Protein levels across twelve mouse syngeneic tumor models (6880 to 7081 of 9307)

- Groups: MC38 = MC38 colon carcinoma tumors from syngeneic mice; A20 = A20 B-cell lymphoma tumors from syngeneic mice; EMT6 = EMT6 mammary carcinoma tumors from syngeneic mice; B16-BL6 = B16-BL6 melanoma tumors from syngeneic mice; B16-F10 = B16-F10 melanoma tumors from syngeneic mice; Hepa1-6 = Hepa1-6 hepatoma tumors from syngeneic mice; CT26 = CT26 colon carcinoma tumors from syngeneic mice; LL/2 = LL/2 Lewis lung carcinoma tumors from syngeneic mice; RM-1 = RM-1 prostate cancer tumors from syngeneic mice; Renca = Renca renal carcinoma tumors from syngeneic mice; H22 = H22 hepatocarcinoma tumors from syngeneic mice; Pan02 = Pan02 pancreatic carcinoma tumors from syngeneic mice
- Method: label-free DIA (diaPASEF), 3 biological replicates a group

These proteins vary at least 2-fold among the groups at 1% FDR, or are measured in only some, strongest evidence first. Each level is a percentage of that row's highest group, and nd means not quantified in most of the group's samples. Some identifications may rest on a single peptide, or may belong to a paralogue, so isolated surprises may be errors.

symbol	protein_name	MC38	A20	EMT6	B16-BL6	B16-F10	Hepa1-6	CT26	LL/2	RM-1	Renca	H22	Pan02
Vps18	Vacuolar protein sorting-associated protein 18 homolog	64	76	65	61	76	65	51	59	58	100	46	70
Naxd	ATP-dependent (S)-NAD(P)H-hydrate dehydratase	63	57	70	59	69	100	95	52	55	70	42	89
Jmjd6	Bifunctional arginine demethylase and lysyl-hydroxylase JMJD6	66	63	58	71	55	81	41	58	100	98	74	50
Aptx	Aprataxin	88	72	38	59	64	81	46	60	75	31	100	50
Mrpl27	Large ribosomal subunit protein bL27m	78	88	36	85	100	52	66	68	73	73	41	42
Dnlz	DNL-type zinc finger protein	52	56	68	21	31	46	100	50	43	73	65	68
Smarca5	SWI/SNF-related matrix-associated actin-dependent regulator of chromatin subfamily A member 5	59	100	56	53	65	55	62	49	64	43	60	44
Nme2	Nucleoside diphosphate kinase B	53	51	50	68	39	100	44	56	64	60	56	65
Preb	Guanine nucleotide-exchange factor SEC12	52	87	55	69	100	35	58	77	67	80	44	56
Rab3ip	Rab-3A-interacting protein	35	55	45	56	36	100	50	47	31	66	66	40
Knstrn	Small kinetochore-associated protein	59	70	39	87	79	48	53	57	74	66	100	30
Wrn	Bifunctional 3'-5' exonuclease/ATP-dependent helicase WRN	37	81	55	38	39	35	64	36	33	100	77	38
Nedd8	Ubiquitin-like protein NEDD8	37	76	51	30	21	68	51	28	46	60	93	100
Rpl7l1	Large ribosomal subunit protein uL30-like 1	75	100	47	69	94	41	49	81	92	32	32	36
Mterf4	Transcription termination factor 4, mitochondrial	75	87	34	51	59	100	74	74	65	58	45	41
Nsfl1c	NSFL1 cofactor p47	54	54	56	43	39	91	58	49	56	46	100	48
Cdan1	Codanin-1	71	70	57	80	61	83	42	100	65	31	58	57
Gpalpp1	GPALPP motifs-containing protein 1	31	61	45	44	72	57	38	38	97	79	100	30
E2f8	Transcription factor E2F8	nd	69	42	66	nd	58	100	65	50	nd	13	nd
Ag2	Uncharacterized protein C11orf96 homolog	25	53	59	100	57	39	39	36	30	4	37	67
Rraga	Ras-related GTP-binding protein A	60	63	72	92	100	58	57	57	37	87	60	52
Zfhx3	Zinc finger homeobox protein 3	100	nd	97	57	43	95	57	56	34	54	53	81
Ptdss1	Phosphatidylserine synthase 1	63	67	71	80	98	53	100	89	50	59	40	88
Sae1	SUMO-activating enzyme subunit 1	78	87	57	58	44	100	84	58	84	56	81	73
Vps41	Vacuolar protein sorting-associated protein 41 homolog	57	80	72	69	85	67	52	56	64	100	44	70
Atl3	Atlastin-3	52	51	90	41	52	59	100	53	69	67	44	91
Ttc9	Tetratricopeptide repeat protein 9A	nd	nd	18	nd	nd	55	100	15	nd	16	11	60
Ap1s2	AP-1 complex subunit sigma-2	100	77	47	82	63	30	54	58	44	94	54	97
Sgk2	Serine/threonine-protein kinase Sgk2	nd	nd	nd	nd	nd	nd	nd	17	100	nd	nd	nd
Hmox1	Heme oxygenase 1	57	52	100	46	33	29	25	62	23	67	26	34
Laptm5	Lysosomal-associated transmembrane protein 5	41	100	35	nd	nd	20	100	51	27	28	11	35
Traf6	TNF receptor-associated factor 6	36	63	69	50	57	100	45	39	69	57	49	50
Vwf	von Willebrand factor	50	28	81	51	100	87	50	93	47	47	49	79
Eef1akmt4-Ece2	EEF1AKMT4-ECE2 readthrough transcript protein	100	81	35	58	38	46	56	51	49	62	39	42
H2bc21	Histone H2B type 2-E	23	27	nd	100	42	15	nd	17	11	28	nd	19
Ankrd28	Serine/threonine-protein phosphatase 6 regulatory ankyrin repeat subunit A	42	84	58	62	67	100	84	42	74	60	58	61
Mrps12	Small ribosomal subunit protein uS12m	97	100	35	48	71	69	60	73	98	73	58	33
Rad21	Double-strand-break repair protein rad21 homolog	62	100	48	58	58	73	94	74	80	48	78	64
Gclc	Glutamate--cysteine ligase catalytic subunit	81	91	96	50	39	68	100	79	35	92	93	77
Apeh	Acylamino-acid-releasing enzyme	39	100	62	54	39	81	48	61	53	76	76	74
Sap18	Histone deacetylase complex subunit SAP18	69	100	50	59	79	43	46	72	59	38	43	51
Cenpc	Centromere protein C	48	100	42	42	44	47	61	70	43	42	78	47
Kifbp	KIF-binding protein	60	53	100	58	44	65	63	61	90	77	67	63
Atp5f1b	ATP synthase F(1) complex catalytic subunit beta, mitochondrial	47	65	45	84	100	41	51	43	43	40	39	41
Cox6b1	Cytochrome c oxidase subunit 6B1	34	32	33	82	100	41	56	48	34	46	34	48
Rnf149	E3 ubiquitin-protein ligase RNF149	52	31	56	65	100	41	46	45	45	50	40	47
Coq8b	Atypical kinase COQ8B, mitochondrial	58	100	62	48	66	76	63	34	62	66	34	62
Chchd7	Coiled-coil-helix-coiled-coil-helix domain-containing protein 7	65	85	32	100	99	45	94	58	24	42	31	40
Fbxo21	F-box only protein 21	55	46	23	93	56	100	40	38	27	37	23	47
Pja1	E3 ubiquitin-protein ligase Praja-1	26	21	37	82	100	25	23	28	61	27	56	27
Ndel1	Nuclear distribution protein nudE-like 1	55	32	100	62	69	85	58	57	57	53	65	65
Adgrg3	Adhesion G protein-coupled receptor G3	nd	nd	100	11	nd	8	24	10	55	11	17	12
Cnksr3	Connector enhancer of kinase suppressor of ras 3	51	67	62	38	65	100	82	13	49	82	68	54
Clk1	Dual specificity protein kinase CLK1	47	100	26	29	45	40	33	58	54	26	30	30
Telo2	Telomere length regulation protein TEL2 homolog	61	64	41	100	93	53	49	68	62	68	65	50
Arhgap26	Rho GTPase-activating protein 26	38	35	69	31	51	70	61	56	100	54	99	49
Rragc	Ras-related GTP-binding protein C	58	54	64	90	100	51	52	56	43	95	44	46
Tmed2	Transmembrane emp24 domain-containing protein 2	29	54	80	59	100	38	71	49	60	68	50	63
Pcmtd2	Protein-L-isoaspartate O-methyltransferase domain-containing protein 2	32	44	35	52	65	59	73	64	100	68	38	68
Ift70b	Intraflagellar transport protein 70B	24	23	42	38	46	28	25	35	40	100	34	68
Actb	Actin, cytoplasmic 1	46	52	100	34	44	53	61	50	55	46	90	65
Suclg1	Succinate--CoA ligase [ADP/GDP-forming] subunit alpha, mitochondrial	46	44	51	100	91	49	66	62	51	55	49	53
Nsun6	tRNA (cytosine(72)-C(5))-methyltransferase NSUN6	67	57	70	46	44	74	97	57	50	100	70	86
Ttc39b	Tetratricopeptide repeat protein 39B	62	40	49	42	43	56	44	51	98	52	100	71
Tekt4	Tektin-4	89	85	74	33	20	46	43	36	57	56	50	100
Gtf2h2	General transcription factor IIH subunit 2	60	100	47	41	74	79	51	48	70	49	52	43
Chtf8	Chromosome transmission fidelity protein 8 homolog	76	68	58	75	71	36	74	61	49	67	100	29
Acd	Adrenocortical dysplasia protein	37	100	41	40	50	35	48	44	40	41	35	42
Dohh	Deoxyhypusine hydroxylase	72	100	66	59	35	94	48	84	75	56	92	61
Tia1	Cytotoxic granule associated RNA binding protein TIA1	43	73	36	73	100	54	44	48	73	44	48	59
Cdc42	Cell division control protein 42 homolog	78	48	86	67	47	74	74	77	83	100	52	94
Kics2	KICSTOR subunit 2	38	59	40	38	42	48	42	30	24	100	59	36
Znf827	Zinc finger protein 827	18	23	55	82	100	78	62	40	82	55	66	38
Plekha8	Pleckstrin homology domain-containing family A member 8	45	45	50	100	100	40	nd	27	32	50	45	34
Sfi1	Protein SFI1 homolog	32	100	21	51	41	38	45	29	17	33	nd	27
Ankrd27	Ankyrin repeat domain-containing protein 27	59	100	59	45	41	69	97	74	42	47	58	52
Naga	Alpha-N-acetylgalactosaminidase	70	38	70	43	47	53	55	61	46	65	52	100
Spice1	Spindle and centriole-associated protein 1	46	39	50	79	100	62	69	53	50	93	67	46
Dxo	Decapping and exoribonuclease protein	52	52	53	47	44	79	97	73	100	86	56	81
Tmod3	Tropomodulin-3	63	48	100	49	49	95	68	58	45	52	92	64
Bmf	Bcl-2-modifying factor	9	100	nd	21	nd	34	nd	77	nd	nd	nd	34
Ctdsp2	Carboxy-terminal domain RNA polymerase II polypeptide A small phosphatase 2	41	33	64	56	34	100	89	85	88	61	48	69
Rnps1	RNA-binding protein with serine-rich domain 1	93	100	46	40	58	52	45	87	67	34	80	55
Chrna4	Neuronal acetylcholine receptor subunit alpha-4	70	46	34	48	47	31	70	26	22	100	44	36
Sass6	Spindle assembly abnormal protein 6 homolog	58	100	65	39	33	32	79	71	47	53	89	38
Pi4kb	Phosphatidylinositol 4-kinase beta	41	72	58	51	54	73	48	78	100	71	56	72
Hint3	Adenosine 5'-monophosphoramidase HINT3	51	54	40	100	95	43	38	39	31	65	30	56
Golga7	Golgin subfamily A member 7	58	50	60	81	100	43	78	49	49	42	54	41
Slfn1	Schlafen family member 1	56	23	77	25	nd	51	44	53	45	38	100	55
Abhd2	Monoacylglycerol lipase ABHD2	44	36	71	34	38	81	67	66	81	55	39	100
Gng3	Guanine nucleotide-binding protein G(I)/G(S)/G(O) subunit gamma-3	nd	100	nd	nd	nd	nd	nd	nd	nd	7	nd	nd
Cul4b	Cullin-4B	75	61	46	55	38	58	55	52	67	52	100	55
Esam	Endothelial cell-selective adhesion molecule	30	30	40	29	42	100	44	56	42	50	26	38
Herc4	Probable E3 ubiquitin-protein ligase HERC4	100	81	63	55	48	68	52	70	52	60	76	57
Myef2	Myelin expression factor 2	85	69	44	68	95	64	43	57	100	58	43	79
Snrpa1	U2 small nuclear ribonucleoprotein A'	71	100	53	63	75	66	64	69	83	41	54	56
Paxbp1	PAX3- and PAX7-binding protein 1	49	100	48	62	69	68	71	75	70	52	44	43
Tradd	Tumor necrosis factor receptor type 1-associated DEATH domain protein	65	47	83	41	50	78	62	50	55	100	82	64
Ppp1r12c	Protein phosphatase 1 regulatory subunit 12C	61	44	65	64	78	90	69	59	65	66	71	100
Mcm2	DNA replication licensing factor MCM2	86	83	49	85	65	52	89	66	54	100	97	45
Rnf135	E3 ubiquitin-protein ligase RNF135	53	40	66	42	31	81	40	37	93	50	42	100
Rassf6	Ras association domain-containing protein 6	nd	13	nd	nd	nd	100	nd	nd	nd	71	nd	9
Aagab	Alpha- and gamma-adaptin-binding protein p34	57	64	74	52	40	52	49	50	53	100	82	72
Taf9	Transcription initiation factor TFIID subunit 9	66	100	55	40	51	51	76	70	83	50	46	48
Cox5a	Cytochrome c oxidase subunit 5A, mitochondrial	37	54	41	65	100	35	55	42	28	56	62	32
Aftph	Aftiphilin	43	76	48	67	40	100	55	57	88	65	97	71
Stip1	Stress-induced-phosphoprotein 1	59	87	70	65	41	82	64	65	59	40	100	70
Akap8	A-kinase anchor protein 8	58	87	52	77	100	81	64	86	92	63	84	46
Znf431	Zinc finger protein 431	30	100	27	24	35	37	29	30	42	27	33	29
Pef1	Peflin	47	46	100	60	51	55	76	78	56	93	81	45
Fdxr	NADPH:adrenodoxin oxidoreductase, mitochondrial	83	88	50	74	91	46	72	58	55	100	70	58
Capza2	F-actin-capping protein subunit alpha-2	83	72	82	56	45	87	53	71	54	76	87	100
Mettl5	rRNA N(6)-adenosine-methyltransferase METTL5	64	100	49	61	40	47	74	34	54	69	64	48
Irak1	Interleukin-1 receptor-associated kinase 1	63	76	43	100	78	59	67	97	52	30	36	68
Smc3	Structural maintenance of chromosomes protein 3	59	100	51	66	61	71	92	81	80	49	75	62
Thap11	THAP domain-containing protein 11	82	92	58	38	47	87	78	100	69	44	92	62
Ccdc93	Coiled-coil domain-containing protein 93	78	47	54	69	46	75	64	64	54	100	62	88
Scn8a	Sodium channel protein type 8 subunit alpha	11	10	100	19	10	9	15	6	13	4	24	17
Smap	Small acidic protein	47	57	27	52	37	76	43	46	100	29	57	31
Brd7	Bromodomain-containing protein 7	44	100	46	61	78	75	51	38	59	51	47	56
Edf1	Endothelial differentiation-related factor 1	93	88	56	54	35	50	54	49	63	76	100	48
Stag1	Cohesin subunit SA-1	48	67	74	55	69	68	100	78	91	41	62	60
Cfdp1	Craniofacial development protein 1	50	58	42	41	30	67	41	69	68	60	100	29
Gtf3c2	General transcription factor 3C polypeptide 2	49	100	79	70	91	54	66	74	78	46	50	67
Ncbp2	Nuclear cap-binding protein subunit 2	74	100	36	54	73	49	52	81	78	50	42	50
Lrrc8b	Volume-regulated anion channel subunit LRRC8B	57	35	27	100	70	29	71	46	34	40	28	46
Ankrd17	Ankyrin repeat domain-containing protein 17	63	67	66	63	49	77	59	57	91	45	100	60
Zc3h15	Zinc finger CCCH domain-containing protein 15	52	64	46	47	35	71	62	52	100	36	58	42
Cyp3a13	Cytochrome P450 3A13	nd	nd	nd	4	100	60	nd	nd	nd	nd	nd	nd
C1d	Nuclear nucleic acid-binding protein C1D	80	100	38	40	38	28	59	56	70	40	70	40
Clec4e	C-type lectin domain family 4 member E	39	24	100	9	nd	nd	27	28	12	28	50	17
Hspa14	Heat shock 70 kDa protein 14	69	100	76	63	56	51	56	71	57	50	73	46
Mapk14	Mitogen-activated protein kinase 14	64	53	70	62	42	81	45	76	57	77	73	100
Trmt2b	tRNA (uracil-5-)-methyltransferase homolog B	100	84	34	38	35	39	91	68	35	52	27	32
Sesn1	Sestrin-1	48	100	60	26	nd	24	39	52	28	39	37	37
Rabggtb	Geranylgeranyl transferase type-2 subunit beta	64	40	57	52	36	86	69	48	52	57	100	63
Plekha3	Pleckstrin homology domain-containing family A member 3	63	34	53	63	69	69	74	45	100	43	32	45
Atp2c1	Calcium-transporting ATPase type 2C member 1	89	86	82	61	100	39	65	83	81	69	39	89
Raet1d	Retinoic acid early-inducible protein 1-delta	nd	nd	nd	nd	nd	nd	nd	100	54	nd	nd	21
Selp	P-selectin	nd	nd	27	25	55	nd	100	20	23	13	12	10
Agap3	Arf-GAP with GTPase, ANK repeat and PH domain-containing protein 3	67	49	100	49	42	73	54	76	69	62	53	66
Fam118a	Protein FAM118A	31	63	63	54	52	47	60	51	51	100	48	78
Ilkap	Integrin-linked kinase-associated serine/threonine phosphatase 2C	55	100	48	50	44	62	61	91	60	56	71	67
Parg	Poly(ADP-ribose) glycohydrolase	63	96	63	68	49	69	48	47	56	100	48	66
Chid1	Chitinase domain-containing protein 1	58	50	45	92	100	74	63	46	52	76	43	82
Ube2k	Ubiquitin-conjugating enzyme E2 K	76	100	63	72	38	64	69	75	69	37	53	63
Ptprm	Receptor-type tyrosine-protein phosphatase mu	50	30	32	68	100	36	30	48	34	32	35	40
Rpl38	Large ribosomal subunit protein eL38	46	39	55	25	24	64	49	57	100	45	53	24
Gls2	Glutaminase liver isoform, mitochondrial	100	nd	nd	22	24	99	36	81	nd	76	90	35
Vps13a	Intermembrane lipid transfer protein VPS13A	71	72	47	100	96	60	82	65	43	64	57	67
Brd4	Bromodomain-containing protein 4	48	55	49	71	75	65	64	58	100	46	90	43
Rcor2	REST corepressor 2	80	31	100	57	33	30	36	81	63	36	73	40
Ddx24	ATP-dependent RNA helicase DDX24	45	93	54	68	100	46	67	78	86	42	51	49
Cox7c	Cytochrome c oxidase subunit 7C, mitochondrial	51	70	42	85	100	56	67	54	39	84	90	60
Cr1l	Complement component receptor 1-like protein	43	76	65	52	76	40	92	57	42	59	100	67
Phf20	PHD finger protein 20	20	100	42	36	39	64	42	48	47	71	89	33
Mien1	Migration and invasion enhancer 1	78	55	37	75	54	61	30	34	36	81	100	53
Chd7	Chromodomain-helicase-DNA-binding protein 7	44	66	52	63	61	63	51	80	100	43	69	49
Gpatch8	G patch domain-containing protein 8	68	86	40	68	100	61	54	66	94	55	99	47
Cyb5r4	Cytochrome b5 reductase 4	52	100	70	40	34	57	44	75	45	56	68	54
Mfap4	Microfibril-associated glycoprotein 4	7	5	76	15	34	22	11	21	10	23	66	100
Tmem184b	Transmembrane protein 184B	72	59	62	30	20	18	27	61	36	100	60	99
Nr2f6	Nuclear receptor subfamily 2 group F member 6	59	47	67	37	58	74	76	70	83	81	27	100
Snrnp25	U11/U12 small nuclear ribonucleoprotein 25 kDa protein	32	100	30	47	39	29	48	40	41	29	42	24
Pafah1b2	Platelet-activating factor acetylhydrolase IB subunit alpha2	55	41	64	67	48	92	63	54	78	61	77	100
Trafd1	TRAF-type zinc finger domain-containing protein 1	72	77	84	42	45	94	66	60	100	33	86	79
Aph1a	Gamma-secretase subunit APH-1A	39	47	68	87	100	32	59	52	52	69	51	48
Snx12	Sorting nexin-12	62	62	86	70	35	100	81	86	56	69	66	99
Brca1	Breast cancer type 1 susceptibility protein homolog	45	71	29	56	61	37	45	38	42	36	100	27
Tmem179b	Transmembrane protein 179B	66	58	57	55	91	26	93	73	100	60	50	80
Mrm2	rRNA methyltransferase 2, mitochondrial	87	100	32	55	58	65	53	71	33	34	43	37
Hs3st2	Heparan sulfate glucosamine 3-O-sulfotransferase 2	nd	18	70	87	100	nd	nd	33	62	32	36	38
Cox4i1	Cytochrome c oxidase subunit 4 isoform 1, mitochondrial	44	60	41	81	100	42	65	51	36	63	68	38
Uso1	General vesicular transport factor p115	70	53	100	75	58	90	81	80	90	43	80	86
Lsm4	U6 snRNA-associated Sm-like protein LSm4	57	100	61	55	50	69	69	59	62	49	95	60
Prpf8	Pre-mRNA-processing-splicing factor 8	70	100	53	62	81	59	65	68	86	46	55	57
Exosc8	Exosome complex component RRP43	80	100	47	40	53	57	66	69	62	40	63	46
Eurl	Protein EURL homolog	41	21	27	nd	nd	33	29	21	42	nd	100	34
Cxcr3	C-X-C chemokine receptor type 3	nd	nd	nd	nd	100	12	nd	59	nd	nd	11	41
Ppme1	Protein phosphatase methylesterase 1	74	57	85	64	42	100	53	48	86	60	92	84
Tada1	Transcriptional adapter 1	42	100	63	38	41	37	53	79	75	38	42	46
Wrap73	WD repeat-containing protein WRAP73	57	100	42	58	48	32	52	61	38	55	44	51
Dennd2a	DENN domain-containing protein 2A	49	53	64	74	71	40	40	100	98	55	37	59
Prpf38b	Pre-mRNA-splicing factor 38B	66	94	74	47	78	58	70	97	100	50	62	47
Tenm3	Teneurin-3	39	nd	47	15	22	31	100	21	17	nd	nd	16
Eif2b2	Translation initiation factor eIF2B subunit beta	58	90	88	69	44	89	41	60	75	70	100	77
Usp8	Ubiquitin carboxyl-terminal hydrolase 8	93	81	90	48	46	100	84	67	97	73	67	95
Etfa	Electron transfer flavoprotein subunit alpha, mitochondrial	58	100	49	98	94	49	81	57	70	86	47	76
Ilvbl	2-hydroxyacyl-CoA lyase 2	63	47	87	71	81	53	60	55	50	100	36	68
Hnrnpm	Heterogeneous nuclear ribonucleoprotein M	45	71	51	53	100	58	57	49	69	43	44	42
Snx19	Sorting nexin-19	29	38	30	64	100	24	53	33	30	33	12	28
Scd1	Acyl-CoA desaturase 1	50	18	50	49	94	69	100	41	44	59	45	19
Snx16	Sorting nexin-16	100	40	51	74	69	87	51	89	69	79	93	52
Gcsh	Glycine cleavage system H protein, mitochondrial	64	59	91	33	35	61	96	83	43	100	54	38
Znf281	Zinc finger protein 281	87	68	40	68	100	83	42	68	82	52	83	33
Hmgb3	High mobility group protein B3	100	39	78	55	60	59	85	82	27	94	60	73
Evpl	Envoplakin	23	20	29	35	44	100	19	15	31	45	34	31
Dmap1	DNA methyltransferase 1-associated protein 1	59	100	46	45	51	56	66	61	76	43	42	54
Q91WD4	UPF0415 protein C7orf25 homolog	32	84	60	42	35	100	45	59	52	45	95	65
Pex5	Peroxisomal targeting signal 1 receptor	83	48	77	80	100	70	65	55	64	45	95	53
Extl1	Exostosin-like 1	16	31	nd	44	37	nd	nd	nd	nd	100	nd	nd
Q9D2X8	Uncharacterized protein C8orf76 homolog	100	91	37	42	36	46	64	78	43	40	40	49